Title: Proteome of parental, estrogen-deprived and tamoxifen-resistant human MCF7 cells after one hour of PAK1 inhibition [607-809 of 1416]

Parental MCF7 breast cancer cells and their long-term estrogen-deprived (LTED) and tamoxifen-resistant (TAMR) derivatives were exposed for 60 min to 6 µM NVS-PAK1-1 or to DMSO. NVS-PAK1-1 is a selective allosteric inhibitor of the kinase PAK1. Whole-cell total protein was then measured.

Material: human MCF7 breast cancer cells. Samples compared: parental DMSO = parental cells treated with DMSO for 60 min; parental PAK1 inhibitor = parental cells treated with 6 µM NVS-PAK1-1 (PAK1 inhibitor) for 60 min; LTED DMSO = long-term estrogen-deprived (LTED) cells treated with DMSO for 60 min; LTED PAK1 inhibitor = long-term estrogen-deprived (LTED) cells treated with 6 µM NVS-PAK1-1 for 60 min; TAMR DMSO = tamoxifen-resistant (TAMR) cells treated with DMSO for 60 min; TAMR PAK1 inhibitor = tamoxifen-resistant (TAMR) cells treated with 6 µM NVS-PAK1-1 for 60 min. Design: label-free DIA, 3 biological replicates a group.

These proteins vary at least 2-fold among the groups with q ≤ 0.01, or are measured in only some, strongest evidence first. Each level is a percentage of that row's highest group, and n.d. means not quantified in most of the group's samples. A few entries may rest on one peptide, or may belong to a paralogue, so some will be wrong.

Gene name	Accession	parental DMSO	parental PAK1 inhibitor	LTED DMSO	LTED PAK1 inhibitor	TAMR DMSO	TAMR PAK1 inhibitor
TCIRG1	Q13488	100	97	49	52	47	44
PARP9	Q8IXQ6	100	98	n.d.	n.d.	43	39
SDHB	P21912	84	92	41	41	91	100
HSPA2	P54652	87	91	100	98	40	40
COL18A1	P39060	94	100	69	74	39	36
SLC38A1	Q9H2H9	33	30	86	100	55	52
KCNH2	Q12809	21	26	31	31	n.d.	100
PGR	P06401	100	97	19	22	n.d.	n.d.
MICAL3	Q7RTP6	76	75	46	45	100	94
LPCAT1	Q8NF37	47	45	58	58	95	100
SGK3	Q96BR1	100	99	n.d.	13	n.d.	n.d.
HPRT1	P00492	42	45	72	78	95	100
NFKB2	Q00653	68	69	100	96	46	47
MRNIP	Q6NTE8	99	100	35	36	50	49
SYNGR1	O43759	31	26	38	67	99	100
SLC44A2	Q8IWA5	47	47	97	99	89	100
MVP	Q14764	92	100	30	27	n.d.	n.d.
STK26	Q9P289	47	50	57	58	90	100
PPID	Q08752	96	100	50	49	84	95
TRPM7	Q96QT4	27	n.d.	100	97	n.d.	n.d.
RFT1	Q96AA3	50	43	100	93	42	46
NT5DC3	Q86UY8	95	100	48	49	47	45
P2RX4	Q99571	41	38	88	100	58	54
TUBB2A	Q13885	91	79	90	100	25	34
DHODH	Q02127	95	100	48	49	86	87
TMEM128	Q5BJH2	39	36	94	100	42	40
VANGL1	Q8TAA9	100	98	50	51	44	42
CBR3	O75828	63	62	100	91	38	38
ATP2B4	P23634	100	95	38	40	82	86
GGT7	Q9UJ14	55	43	95	100	28	29
NCBP2AS2	Q69YL0	42	44	73	85	94	100
DHRS4	Q9BTZ2	88	94	100	99	51	49
ECHDC1	Q9NTX5	62	65	100	96	46	41
ATP6AP2	O75787	47	46	100	98	73	71
RUNX2	Q13950	n.d.	n.d.	79	100	n.d.	11
OSGIN1	Q9UJX0	23	16	100	87	n.d.	47
GALNT7	Q86SF2	74	72	45	43	100	95
NUDT16	Q96DE0	54	55	100	93	42	43
KCNAB2	Q13303	33	37	100	85	36	46
TRPM4	Q8TD43	53	57	97	100	46	48
SESN2	P58004	44	44	100	94	40	42
ALG11	Q2TAA5	100	99	40	41	43	41
TP53I3	Q53FA7	92	100	96	98	42	44
CRBN	Q96SW2	47	45	100	91	60	61
TXNDC16	Q9P2K2	49	54	31	34	100	97
STX18	Q9P2W9	48	53	91	100	51	53
NUDT12	Q9BQG2	91	95	48	44	100	90
CBS	P35520	60	59	100	99	47	46
PRKCD	Q05655	49	46	100	100	83	82
ARVCF	O00192	45	53	99	100	39	41
PARP12	Q9H0J9	99	100	n.d.	n.d.	49	50
FTO	Q9C0B1	70	71	47	49	98	100
FBLN1	P23142	38	44	38	39	78	100
HDAC11	Q96DB2	93	100	28	27	n.d.	34
PKP2	Q99959	68	69	49	52	100	99
RTL8A	Q9BWD3	27	29	93	100	42	45
LAGE3	Q14657	37	38	97	100	69	69
GALNT3	Q14435	62	62	47	47	100	95
YWHAZ	P63104	46	48	90	100	47	54
DDAH1	O94760	96	100	52	57	45	49
QSOX1	O00391	50	48	95	100	50	47
AIF1L	Q9BQI0	34	35	75	80	84	100
MAGI1	Q96QZ7	37	37	59	63	98	100
IGFBP4	P22692	52	50	70	100	n.d.	30
MYO10	Q9HD67	90	100	23	27	n.d.	n.d.
HTRA2	O43464	100	99	49	50	91	92
L3HYPDH	Q96EM0	35	34	34	41	100	89
ZYX	Q15942	48	46	100	86	56	50
DHRS7	Q9Y394	55	55	97	100	48	44
TXNRD1	Q16881	40	40	97	100	57	60
SCCPDH	Q8NBX0	46	45	73	77	98	100
RNASEL	Q05823	63	68	100	99	42	42
SLC25A46	Q96AG3	40	48	49	54	95	100
MASTL	Q96GX5	78	72	42	41	94	100
RAB8B	Q92930	56	62	94	100	41	36
ACADVL	P49748	100	98	52	49	89	86
PRKAA1	Q13131	47	45	100	97	62	60
ITGA3	P26006	100	100	91	89	44	45
SETD7	Q8WTS6	46	48	88	100	54	60
PLEKHA6	Q9Y2H5	99	100	64	68	50	48
PPL	O60437	100	96	52	52	46	47
DECR2	Q9NUI1	100	98	49	49	52	50
ENTPD5	O75356	33	37	93	100	52	48
RIN1	Q13671	100	100	21	32	32	n.d.
SQOR	Q9Y6N5	58	59	48	48	100	100
CSK	P41240	65	64	100	100	50	49
AMY1B/AMY1C/AMY1A/…	P0DTE7	n.d.	28	n.d.	21	67	100
RTCA	O00442	100	100	94	97	43	44
AKAP1	Q92667	50	47	50	47	100	96
B4GALT1	P15291	100	92	36	35	47	44
ELF3	P78545	57	74	31	28	100	100
TMEM120A	Q9BXJ8	98	100	45	50	47	47
VNN1	O95497	34	40	34	25	77	100
TENM3	Q9P273	100	100	n.d.	n.d.	40	43
COL6A1	P12109	43	50	36	39	76	100
GUSB	P08236	90	100	51	45	64	67
MAN2C1	Q9NTJ4	93	100	94	93	43	39
DTL	Q9NZJ0	89	85	37	42	100	99
TMBIM6	P55061	45	43	91	100	57	60
BCL3	P20749	60	64	n.d.	13	99	100
COTL1	Q14019	63	59	48	50	99	100
DCDC2	Q9UHG0	58	57	49	38	98	100
RMDN3	Q96TC7	48	51	74	85	96	100
TTC9	Q92623	34	28	83	100	89	80
ARMC6	Q6NXE6	92	94	44	45	100	97
PHKB	Q93100	42	44	54	55	100	97
SNX4	O95219	98	100	60	61	50	50
EMD	P50402	44	48	93	100	78	85
B2M	P61769	92	100	49	45	31	29
ZNF385A	Q96PM9	30	24	100	85	72	64
REDIC1	Q86WS4	30	35	39	31	71	100
DHX57	Q6P158	93	100	50	50	64	62
GRHPR	Q9UBQ7	99	100	47	47	68	74
NUP42	O15504	43	46	100	99	47	46
SEPTIN10	Q9P0V9	n.d.	n.d.	100	75	28	31
RSL24D1	Q9UHA3	44	52	98	100	48	54
CXADR	P78310	n.d.	n.d.	11	16	100	71
NCAPD3	P42695	93	96	46	44	95	100
FGD3	Q5JSP0	n.d.	17	19	n.d.	76	100
CWC22	Q9HCG8	98	100	48	49	92	96
CLPTM1L	Q96KA5	49	47	61	60	100	96
DNAJA1	P31689	100	98	50	49	87	83
NAA16	Q6N069	93	93	48	48	100	97
RAB27B	O00194	37	43	49	56	100	98
NDUFV3	P56181	100	94	37	37	92	85
PRR15L	Q9BU68	29	40	45	41	100	95
POSTN	Q15063	79	89	42	48	89	100
QDPR	P09417	48	44	74	77	99	100
SLC16A6	O15403	58	58	96	100	30	40
DNM1	Q05193	46	48	56	49	94	100
ASF1A	Q9Y294	42	46	89	100	52	57
G6PC3	Q9BUM1	43	28	54	49	100	69
ASB9	Q96DX5	17	20	100	18	n.d.	n.d.
PYCR1	P32322	51	49	98	100	68	69
S100A10	P60903	100	92	62	68	25	30
VNN2	O95498	23	37	23	23	62	100
ENO1	P06733	48	51	99	100	74	75
MTFR1L	Q9H019	37	40	73	76	79	100
TMEM183A	Q8IXX5	25	46	27	36	100	88
SPTAN1	Q13813	97	100	59	63	44	46
CKAP2	Q8WWK9	100	95	46	44	69	77
SNX30	Q5VWJ9	100	97	50	46	42	45
GATAD2A	Q86YP4	73	71	46	42	95	100
TRIM36	Q9NQ86	76	80	100	95	30	40
ABHD5	Q8WTS1	60	62	94	100	32	38
RXRB	P28702	46	49	57	51	100	98
ZNF503/ZNF703	Q96F45	86	100	46	52	n.d.	23
SMAD3	P84022	97	100	48	45	72	74
ASPM	Q8IZT6	81	80	24	47	100	100
KIAA1191	Q96A73	44	49	39	32	90	100
SLC25A36	Q96CQ1	53	48	25	40	100	91
NOM1	Q5C9Z4	95	100	46	52	94	91
RAB20	Q9NX57	35	41	91	94	100	99
SLC29A3	Q9BZD2	86	85	99	100	41	40
ILVBL	A1L0T0	60	59	100	93	49	49
OSBPL5	Q9H0X9	90	100	66	57	39	38
RIBC1	Q8N443	42	42	37	40	100	91
SPIN4	Q56A73	57	63	100	92	41	40
MAN1A1	P33908	55	54	100	94	15	20
FAM3A	P98173	40	43	68	69	93	100
TMEM161A	Q9NX61	76	71	39	39	100	94
TTC7A	Q9ULT0	100	97	42	34	32	30
TSKU	Q8WUA8	100	97	40	54	29	n.d.
THEM6	Q8WUY1	47	46	78	76	97	100
CTNNAL1	Q9UBT7	49	50	44	44	88	100
WDR35	Q9P2L0	100	97	35	33	50	40
NECTIN1	Q15223	95	100	46	60	43	51
VPS26C	O14972	93	100	41	43	74	76
SCRN1	Q12765	52	53	97	100	47	48
STK32C	Q86UX6	49	46	100	99	49	48
JAK1	P23458	91	100	48	49	77	78
PSME2	Q9UL46	100	99	44	46	57	67
PDLIM1	O00151	96	100	90	99	46	48
FCHSD1	Q86WN1	55	71	95	100	25	48
SUPV3L1	Q8IYB8	100	96	48	50	85	86
TMEM97	Q5BJF2	44	45	53	54	99	100
CHURC1	Q8WUH1	87	100	29	37	59	66
FKBP8	Q14318	48	50	100	100	68	70
PLEKHA7	Q6IQ23	36	44	75	77	94	100
COQ8A	Q8NI60	54	51	40	37	100	97
C2CD2L	O14523	45	46	82	96	93	100
ATP9A	O75110	80	76	100	100	48	47
CDV3	Q9UKY7	99	100	82	95	36	36
DCAF12	Q5T6F0	100	84	n.d.	20	64	64
RAP2A	P10114	48	39	96	100	53	61
LCP1	P13796	37	34	55	53	100	100
PDIA6	Q15084	95	100	65	70	49	50
HMGN5	P82970	41	39	100	96	51	63
KDELR3	O43731	92	100	35	58	28	28
UCK1	Q9HA47	44	46	45	43	93	100
SAP30	O75446	79	81	46	41	100	90
SLCO4C1	Q6ZQN7	98	100	28	68	44	23
CEP170B	Q9Y4F5	45	46	100	96	48	53
PRKCZ	Q05513	67	71	97	100	49	48
RNF149	Q8NC42	94	100	40	43	62	61
PPP1R3D	O95685	49	44	100	93	65	72
MTCH1	Q9NZJ7	56	49	65	59	100	96
MUC1	P15941	97	100	37	23	60	56
RBMS1	P29558	15	23	72	100	75	61
TSPAN13	O95857	28	27	96	100	32	34
TOP3A	Q13472	74	72	48	48	98	100
CARNMT1	Q8N4J0	95	100	44	50	64	64
COMP	P49747	37	37	45	39	88	100